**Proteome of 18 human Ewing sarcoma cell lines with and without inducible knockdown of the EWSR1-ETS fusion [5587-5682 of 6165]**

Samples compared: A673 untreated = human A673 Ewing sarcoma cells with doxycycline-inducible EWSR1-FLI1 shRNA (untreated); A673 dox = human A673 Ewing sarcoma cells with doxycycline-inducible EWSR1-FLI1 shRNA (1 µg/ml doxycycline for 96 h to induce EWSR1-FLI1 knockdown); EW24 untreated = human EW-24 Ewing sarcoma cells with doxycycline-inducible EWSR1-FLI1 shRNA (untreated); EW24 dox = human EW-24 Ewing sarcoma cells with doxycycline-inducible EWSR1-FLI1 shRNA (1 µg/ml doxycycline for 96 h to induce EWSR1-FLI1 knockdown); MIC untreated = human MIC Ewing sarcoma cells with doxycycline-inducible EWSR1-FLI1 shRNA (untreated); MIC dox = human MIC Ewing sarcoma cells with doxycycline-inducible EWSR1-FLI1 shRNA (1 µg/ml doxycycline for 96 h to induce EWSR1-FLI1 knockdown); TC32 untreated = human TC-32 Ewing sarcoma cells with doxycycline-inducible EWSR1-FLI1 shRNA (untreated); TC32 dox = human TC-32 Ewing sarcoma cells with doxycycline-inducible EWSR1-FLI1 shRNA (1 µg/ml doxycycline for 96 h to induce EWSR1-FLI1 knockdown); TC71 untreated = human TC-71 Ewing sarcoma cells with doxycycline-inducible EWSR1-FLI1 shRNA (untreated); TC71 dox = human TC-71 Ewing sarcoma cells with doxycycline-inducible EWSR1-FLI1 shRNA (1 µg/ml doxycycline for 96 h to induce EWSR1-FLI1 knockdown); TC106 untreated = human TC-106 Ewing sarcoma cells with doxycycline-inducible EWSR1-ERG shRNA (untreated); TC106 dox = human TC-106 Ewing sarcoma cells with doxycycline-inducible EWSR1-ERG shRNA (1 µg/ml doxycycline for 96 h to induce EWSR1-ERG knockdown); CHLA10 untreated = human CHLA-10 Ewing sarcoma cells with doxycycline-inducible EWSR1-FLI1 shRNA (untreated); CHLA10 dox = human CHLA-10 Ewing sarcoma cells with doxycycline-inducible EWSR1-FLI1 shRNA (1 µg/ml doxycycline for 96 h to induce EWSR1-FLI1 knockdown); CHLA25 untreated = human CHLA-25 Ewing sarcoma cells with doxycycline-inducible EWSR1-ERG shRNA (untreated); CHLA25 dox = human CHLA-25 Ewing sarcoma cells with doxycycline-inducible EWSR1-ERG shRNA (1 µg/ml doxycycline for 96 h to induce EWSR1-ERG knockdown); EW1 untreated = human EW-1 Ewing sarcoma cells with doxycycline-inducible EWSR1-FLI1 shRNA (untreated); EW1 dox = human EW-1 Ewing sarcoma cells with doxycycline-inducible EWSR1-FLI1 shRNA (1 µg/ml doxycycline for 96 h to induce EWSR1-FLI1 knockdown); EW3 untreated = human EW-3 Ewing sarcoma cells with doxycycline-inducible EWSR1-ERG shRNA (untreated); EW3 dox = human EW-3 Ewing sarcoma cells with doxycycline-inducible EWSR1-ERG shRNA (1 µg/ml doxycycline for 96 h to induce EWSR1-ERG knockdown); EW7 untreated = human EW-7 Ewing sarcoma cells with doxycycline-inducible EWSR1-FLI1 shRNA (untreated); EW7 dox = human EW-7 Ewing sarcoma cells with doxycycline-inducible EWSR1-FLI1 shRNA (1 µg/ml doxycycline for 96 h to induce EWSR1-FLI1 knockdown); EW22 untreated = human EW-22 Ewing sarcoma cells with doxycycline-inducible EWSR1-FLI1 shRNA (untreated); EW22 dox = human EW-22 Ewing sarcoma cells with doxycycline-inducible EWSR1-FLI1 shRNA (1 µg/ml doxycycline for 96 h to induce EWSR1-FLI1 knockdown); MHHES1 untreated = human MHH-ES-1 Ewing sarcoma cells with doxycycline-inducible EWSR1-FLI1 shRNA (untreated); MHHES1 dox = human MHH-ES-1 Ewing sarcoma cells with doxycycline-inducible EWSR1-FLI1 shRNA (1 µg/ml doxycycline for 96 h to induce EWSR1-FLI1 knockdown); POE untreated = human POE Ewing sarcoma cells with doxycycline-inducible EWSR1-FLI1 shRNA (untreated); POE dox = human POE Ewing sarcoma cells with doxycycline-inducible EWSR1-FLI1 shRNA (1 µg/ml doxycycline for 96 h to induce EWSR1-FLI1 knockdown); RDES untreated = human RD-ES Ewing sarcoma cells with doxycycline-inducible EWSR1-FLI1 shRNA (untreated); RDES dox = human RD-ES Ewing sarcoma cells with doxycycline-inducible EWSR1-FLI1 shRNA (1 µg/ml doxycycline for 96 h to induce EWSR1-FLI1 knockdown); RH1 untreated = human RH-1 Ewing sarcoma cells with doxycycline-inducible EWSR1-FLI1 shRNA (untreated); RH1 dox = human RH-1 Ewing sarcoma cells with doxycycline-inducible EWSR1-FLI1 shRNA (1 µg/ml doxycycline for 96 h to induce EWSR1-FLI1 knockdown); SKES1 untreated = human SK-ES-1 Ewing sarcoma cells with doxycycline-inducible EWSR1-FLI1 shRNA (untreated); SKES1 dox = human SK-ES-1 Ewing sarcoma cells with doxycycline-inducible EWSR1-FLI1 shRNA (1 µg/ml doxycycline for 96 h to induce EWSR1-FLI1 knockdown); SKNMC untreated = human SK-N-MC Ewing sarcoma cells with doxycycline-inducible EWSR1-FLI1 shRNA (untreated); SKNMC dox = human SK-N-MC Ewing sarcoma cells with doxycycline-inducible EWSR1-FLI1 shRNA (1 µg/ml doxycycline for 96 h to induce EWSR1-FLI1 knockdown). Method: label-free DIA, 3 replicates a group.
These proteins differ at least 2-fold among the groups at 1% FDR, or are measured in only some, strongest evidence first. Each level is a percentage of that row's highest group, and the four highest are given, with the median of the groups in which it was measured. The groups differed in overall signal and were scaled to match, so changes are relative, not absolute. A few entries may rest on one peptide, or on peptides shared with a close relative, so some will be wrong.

Symbol	Protein	Levels
FLI1	Friend leukemia integration 1 transcription factor	CHLA10 untreated (100), CHLA10 dox (46), MHHES1 untreated (42), SKES1 untreated (34), median of 8 (33)
CAPN5	Calpain-5	RDES dox (100), RDES untreated (64), MHHES1 dox (57), MHHES1 untreated (25)
SCRIB	Protein scribble homolog	CHLA10 dox (100), EW7 untreated (69), CHLA10 untreated (62), MIC dox (62), median of 36 (39)
NOVA2	RNA-binding protein Nova-2	TC32 dox (100), CHLA10 dox (97), TC71 untreated (88), MHHES1 untreated (88), median of 30 (45)
EPB41L5	Band 4.1-like protein 5	RH1 untreated (100), RH1 dox (88), RDES dox (40), A673 dox (30), median of 6 (30)
EMC9	ER membrane protein complex subunit 9	TC71 untreated (100), TC71 dox (53), A673 untreated (17), A673 dox (14)
TOX2	TOX high mobility group box family member 2	MIC untreated (100), MIC dox (58), MHHES1 untreated (32), MHHES1 dox (16)
ZNF451	E3 SUMO-protein ligase ZNF451	MIC untreated (100), MIC dox (99), CHLA10 untreated (94), RH1 dox (94), median of 14 (48)
PECAM1	Platelet endothelial cell adhesion molecule	CHLA10 dox (100), EW1 untreated (99), EW1 dox (96), TC106 dox (92), median of 36 (73)
ACSS1	Acetyl-coenzyme A synthetase 2-like, mitochondrial	CHLA25 dox (100), CHLA25 untreated (90), POE dox (71), EW7 dox (70), median of 12 (56)
NEXN	Nexilin	EW3 dox (100), EW3 untreated (54), EW22 dox (34), EW22 untreated (25)
CDK2AP1	Cyclin-dependent kinase 2-associated protein 1	TC32 dox (100), EW3 dox (94), EW3 untreated (84), CHLA10 untreated (76), median of 16 (56)
ITCH	E3 ubiquitin-protein ligase Itchy homolog	RH1 untreated (100), EW7 dox (93), RH1 dox (91), POE untreated (83), median of 22 (58)
TTC28	Tetratricopeptide repeat protein 28	SKNMC dox (100), CHLA25 dox (96), SKNMC untreated (89), MIC untreated (86), median of 12 (57)
PXMP4	Peroxisomal membrane protein 4	TC71 dox (100), EW7 dox (100), EW7 untreated (23), TC71 untreated (16)
SLC1A1	Excitatory amino acid transporter 3	A673 untreated (100), A673 dox (77), EW7 dox (15), EW7 untreated (4)
MEMO1	Protein MEMO1	CHLA10 dox (100), CHLA25 dox (72), RDES dox (63), TC32 dox (61), median of 36 (50)
CTNNAL1	Alpha-catulin	RDES untreated (100), RDES dox (96), A673 dox (81), A673 untreated (75), median of 6 (75)
NONO	Non-POU domain-containing octamer-binding protein	RH1 untreated (100), CHLA10 dox (94), CHLA10 untreated (92), RH1 dox (87), median of 36 (65)
ARMH3	Armadillo-like helical domain-containing protein 3	EW7 dox (100), EW7 untreated (81), EW3 dox (54), EW3 untreated (30), median of 6 (30)
DDB2	DNA damage-binding protein 2	TC32 dox (100), TC32 untreated (61), A673 untreated (52), EW7 untreated (50), median of 8 (40)
STEAP2	Metalloreductase STEAP2	MHHES1 untreated (100), A673 untreated (43), MHHES1 dox (33), A673 dox (19)
TAF10	Transcription initiation factor TFIID subunit 10	EW3 dox (100), EW3 untreated (94), TC32 dox (56), MIC untreated (47), median of 10 (38)
PUSL1	tRNA pseudouridine synthase-like 1	SKNMC dox (100), SKNMC untreated (93), CHLA10 untreated (42), CHLA10 dox (22)
AGPAT4	1-acyl-sn-glycerol-3-phosphate acyltransferase delta	MIC untreated (100), EW22 untreated (98), EW22 dox (98), MIC dox (90), median of 10 (65)
RCOR2	REST corepressor 2	POE dox (100), RH1 dox (77), RH1 untreated (50), POE untreated (32), median of 6 (32)
KIF22	Kinesin-like protein KIF22	MHHES1 dox (100), RH1 untreated (74), MIC untreated (68), RH1 dox (67), median of 30 (52)
TUBAL3	Tubulin alpha chain-like 3	EW7 dox (100), POE untreated (96), TC32 dox (90), CHLA10 dox (90), median of 36 (67)
PSMD8	26S proteasome non-ATPase regulatory subunit 8	TC106 dox (100), CHLA10 dox (93), EW24 dox (83), TC106 untreated (83), median of 36 (61)
VPS8	Vacuolar protein sorting-associated protein 8 homolog	SKNMC dox (100), SKNMC untreated (91), EW3 dox (49), RH1 dox (48), median of 6 (48)
TJP2	Tight junction protein 2	RDES dox (100), EW7 dox (80), EW7 untreated (71), SKNMC dox (70), median of 36 (33)
CLTCL1	Clathrin heavy chain 2	RDES dox (100), A673 dox (98), EW7 dox (94), EW3 dox (92), median of 34 (69)
SMARCD1	SWI/SNF-related matrix-associated actin-dependent regulator of chromatin subfamily D member 1	RH1 untreated (100), MIC untreated (99), EW7 untreated (98), TC71 dox (97), median of 36 (68)
NID2	Nidogen-2	A673 dox (100), EW3 dox (93), EW7 dox (84), EW3 untreated (83), median of 16 (54)
COPS5	COP9 signalosome complex subunit 5	MHHES1 dox (100), MHHES1 untreated (96), SKES1 dox (90), TC106 dox (85), median of 36 (69)
SDF2L1	Stromal cell-derived factor 2-like protein 1	CHLA25 untreated (100), CHLA25 dox (63), TC71 dox (57), A673 dox (50), median of 6 (50)
MYDGF	Myeloid-derived growth factor	A673 dox (100), TC71 dox (85), MHHES1 dox (75), RDES dox (69), median of 36 (54)
POLB	DNA polymerase beta	EW3 dox (100), CHLA10 dox (86), EW3 untreated (84), EW24 dox (81), median of 22 (57)
ACAD11	Acyl-CoA dehydrogenase family member 11	CHLA25 untreated (100), CHLA25 dox (99), CHLA10 dox (84), CHLA10 untreated (69), median of 10 (49)
ACTL6B	Actin-like protein 6B	EW1 untreated (100), TC106 dox (95), TC106 untreated (91), MIC untreated (78), median of 32 (57)
ZNF592	Zinc finger protein 592	SKNMC dox (100), POE dox (90), TC71 untreated (87), TC71 dox (80), median of 18 (42)
ANKRD11	Ankyrin repeat domain-containing protein 11	A673 dox (100), EW7 dox (24), EW7 untreated (24), RDES dox (22), median of 34 (14)
PPP1R9A	Neurabin-1	TC71 untreated (100), TC71 dox (19)
SRSF2	Serine/arginine-rich splicing factor 2	MIC untreated (100), CHLA10 dox (83), MIC dox (78), POE untreated (75), median of 36 (63)
SNCA	Alpha-synuclein	EW7 untreated (100), TC32 untreated (99), TC32 dox (92), EW3 untreated (92), median of 16 (66)
TSHZ3	Teashirt homolog 3	CHLA10 untreated (100), RH1 untreated (91), RH1 dox (82), CHLA10 dox (25)
NFE2L2	Nuclear factor erythroid 2-related factor 2	TC32 dox (100), TC32 untreated (88), CHLA25 untreated (26), TC71 dox (17), median of 8 (13)
PYCARD	Apoptosis-associated speck-like protein containing a CARD	EW3 dox (100), EW3 untreated (77), EW7 dox (58), EW7 untreated (52), median of 6 (52)
PTK2B	Protein-tyrosine kinase 2-beta	TC71 dox (100), CHLA10 untreated (98), EW24 untreated (96), MIC untreated (95), median of 34 (67)
ACTA1	Actin, alpha skeletal muscle	EW22 dox (100), TC71 dox (50), EW22 untreated (47), MHHES1 dox (45), median of 10 (33)
MYO7A	Unconventional myosin-VIIa	EW1 untreated (100), EW1 dox (96), RDES untreated (84), TC32 untreated (62), median of 14 (47)
EHBP1	EH domain-binding protein 1	TC32 dox (100), TC32 untreated (100), CHLA10 dox (56), CHLA10 untreated (55), median of 6 (55)
TIMM17B	Mitochondrial import inner membrane translocase subunit Tim17-B	POE dox (100), POE untreated (95), A673 untreated (48), A673 dox (42), median of 6 (42)
RAD17	Cell cycle checkpoint protein RAD17	SKES1 dox (100), SKES1 untreated (96), RH1 untreated (86), RH1 dox (86), median of 6 (86)
BCL9L	B-cell CLL/lymphoma 9-like protein	A673 dox (100), A673 untreated (18)
CPA4	Carboxypeptidase A4	A673 dox (100), A673 untreated (60), MHHES1 dox (44), EW24 dox (36), median of 8 (18)
PNPLA2	Patatin-like phospholipase domain-containing protein 2	EW3 untreated (100), EW3 dox (58), EW22 untreated (44), SKES1 dox (34), median of 6 (34)
NCOA7	Nuclear receptor coactivator 7	MHHES1 dox (100), TC32 dox (20), MHHES1 untreated (16), TC32 untreated (16)
MTOR	Serine/threonine-protein kinase mTOR	TC106 dox (100), SKES1 dox (98), SKES1 untreated (95), EW24 untreated (94), median of 36 (63)
INPP4A	Inositol polyphosphate-4-phosphatase type I A	RH1 dox (100), RH1 untreated (98), SKES1 dox (65), TC71 untreated (63), median of 8 (55)
HARS2	Histidine--tRNA ligase, mitochondrial	TC106 dox (100), CHLA10 dox (97), SKES1 dox (89), TC106 untreated (78), median of 36 (51)
TRUB2	Pseudouridylate synthase TRUB2, mitochondrial	SKES1 untreated (100), SKES1 dox (66), RH1 untreated (48), RH1 dox (45), median of 6 (45)
OAS1	2'-5'-oligoadenylate synthase 1	MHHES1 dox (100), EW24 untreated (46), MHHES1 untreated (41), EW24 dox (26)
CDC45	Cell division control protein 45 homolog	TC71 untreated (100), TC71 dox (65), EW1 untreated (50), SKNMC untreated (48), median of 8 (42)
CD69	Early activation antigen CD69	EW1 dox (100), EW1 untreated (96), EW3 dox (78), EW3 untreated (68), median of 10 (58)
RAVER1	Ribonucleoprotein PTB-binding 1	RDES dox (100), MHHES1 untreated (98), RH1 dox (89), A673 untreated (82), median of 36 (51)
MRM1	rRNA methyltransferase 1, mitochondrial	EW7 dox (100), EW7 untreated (81), TC106 untreated (80), CHLA25 untreated (65), median of 16 (42)
OTX2	Homeobox protein OTX2	CHLA10 dox (100), CHLA10 untreated (90), MHHES1 untreated (41), MHHES1 dox (21)
NHSL3	NHS-like protein 3	EW22 dox (100), RDES dox (93), TC32 dox (88), POE dox (83), median of 36 (51)
PARP14	Protein mono-ADP-ribosyltransferase PARP14	TC32 untreated (100), TC32 dox (91), RDES dox (63), RDES untreated (55), median of 8 (46)
VPS13C	Intermembrane lipid transfer protein VPS13C	SKNMC dox (100), CHLA25 dox (93), SKNMC untreated (86), CHLA25 untreated (71), median of 18 (58)
DIP2A	Disco-interacting protein 2 homolog A	CHLA10 untreated (100), CHLA10 dox (68), SKNMC dox (9), SKNMC untreated (7)
TOM1L2	TOM1-like protein 2	RDES dox (100), EW7 dox (95), A673 dox (87), EW3 dox (86), median of 14 (63)
WWC1	Protein KIBRA	A673 dox (100), A673 untreated (95), RDES dox (82), RDES untreated (65), median of 10 (57)
TIMM23B	Mitochondrial import inner membrane translocase subunit Tim23B	TC32 dox (100), EW1 dox (95), A673 dox (95), POE untreated (94), median of 24 (73)
KLB	Beta-klotho	EW3 dox (100), EW3 untreated (98), EW24 dox (86), CHLA25 dox (81), median of 32 (66)
FBRSL1	Fibrosin-1-like protein	CHLA25 dox (100), CHLA25 untreated (87), EW1 dox (68), TC106 dox (62), median of 16 (52)
RIPK2	Receptor-interacting serine/threonine-protein kinase 2	TC32 dox (100), TC32 untreated (88), A673 dox (61), A673 untreated (24)
GIMAP8	GTPase IMAP family member 8	CHLA25 untreated (100), TC106 dox (91), EW22 dox (73), EW24 dox (73), median of 14 (49)
POLR3A	DNA-directed RNA polymerase III subunit RPC1	SKES1 dox (100), SKES1 untreated (99), TC71 untreated (95), MHHES1 untreated (94), median of 22 (64)
MTG1	Mitochondrial ribosome-associated GTPase 1	MHHES1 dox (100), MHHES1 untreated (70), EW7 dox (48), SKES1 dox (46), median of 8 (41)
OAS2	2'-5'-oligoadenylate synthase 2	EW7 dox (100), MHHES1 dox (87), EW7 untreated (80), TC106 dox (76), median of 26 (57)
NCOR1	Nuclear receptor corepressor 1	A673 untreated (100), EW22 dox (81), A673 dox (79), EW7 dox (74), median of 14 (65)
ITGB8	Integrin beta-8	EW7 dox (100), EW7 untreated (89), CHLA25 untreated (76), CHLA25 dox (75), median of 32 (54)
CHRD	Chordin	CHLA10 dox (100), TC106 dox (100), CHLA25 dox (96), EW22 dox (91), median of 36 (53)
HOXB9	Homeobox protein Hox-B9	TC106 dox (100), TC106 untreated (5)
CTU1	Cytoplasmic tRNA 2-thiolation protein 1	SKNMC untreated (100), EW1 untreated (93), SKNMC dox (67), EW1 dox (62), median of 6 (62)
CLCN7	H(+)/Cl(-) exchange transporter 7	EW1 untreated (100), EW1 dox (97), CHLA25 dox (57), SKES1 dox (52), median of 8 (46)
NPAT	Protein NPAT	EW1 untreated (100), EW1 dox (97), CHLA10 dox (82), CHLA10 untreated (75), median of 36 (58)
GPT2	Alanine aminotransferase 2	EW1 dox (100), EW1 untreated (80), SKES1 untreated (39), SKES1 dox (38)
GNAI1	Guanine nucleotide-binding protein G(i) subunit alpha-1	EW24 dox (100), EW22 dox (94), CHLA25 dox (80), CHLA10 untreated (74), median of 34 (59)
VPS16	Vacuolar protein sorting-associated protein 16 homolog	EW24 untreated (100), EW24 dox (97), POE dox (75), POE untreated (73), median of 36 (45)
TRIM65	E3 ubiquitin-protein ligase TRIM65	EW24 dox (100), EW24 untreated (99), SKNMC untreated (88), MIC untreated (83), median of 14 (72)
TAPT1	Transmembrane anterior posterior transformation protein 1 homolog	EW7 dox (100), EW7 untreated (74), SKNMC dox (36), SKNMC untreated (31)
KAT2B	Histone acetyltransferase KAT2B	RDES dox (100), RH1 untreated (88), MHHES1 untreated (74), MIC untreated (70), median of 34 (43)
TRERF1	Transcriptional-regulating factor 1	CHLA25 untreated (100), EW22 dox (90), CHLA25 dox (86), A673 dox (67), median of 12 (48)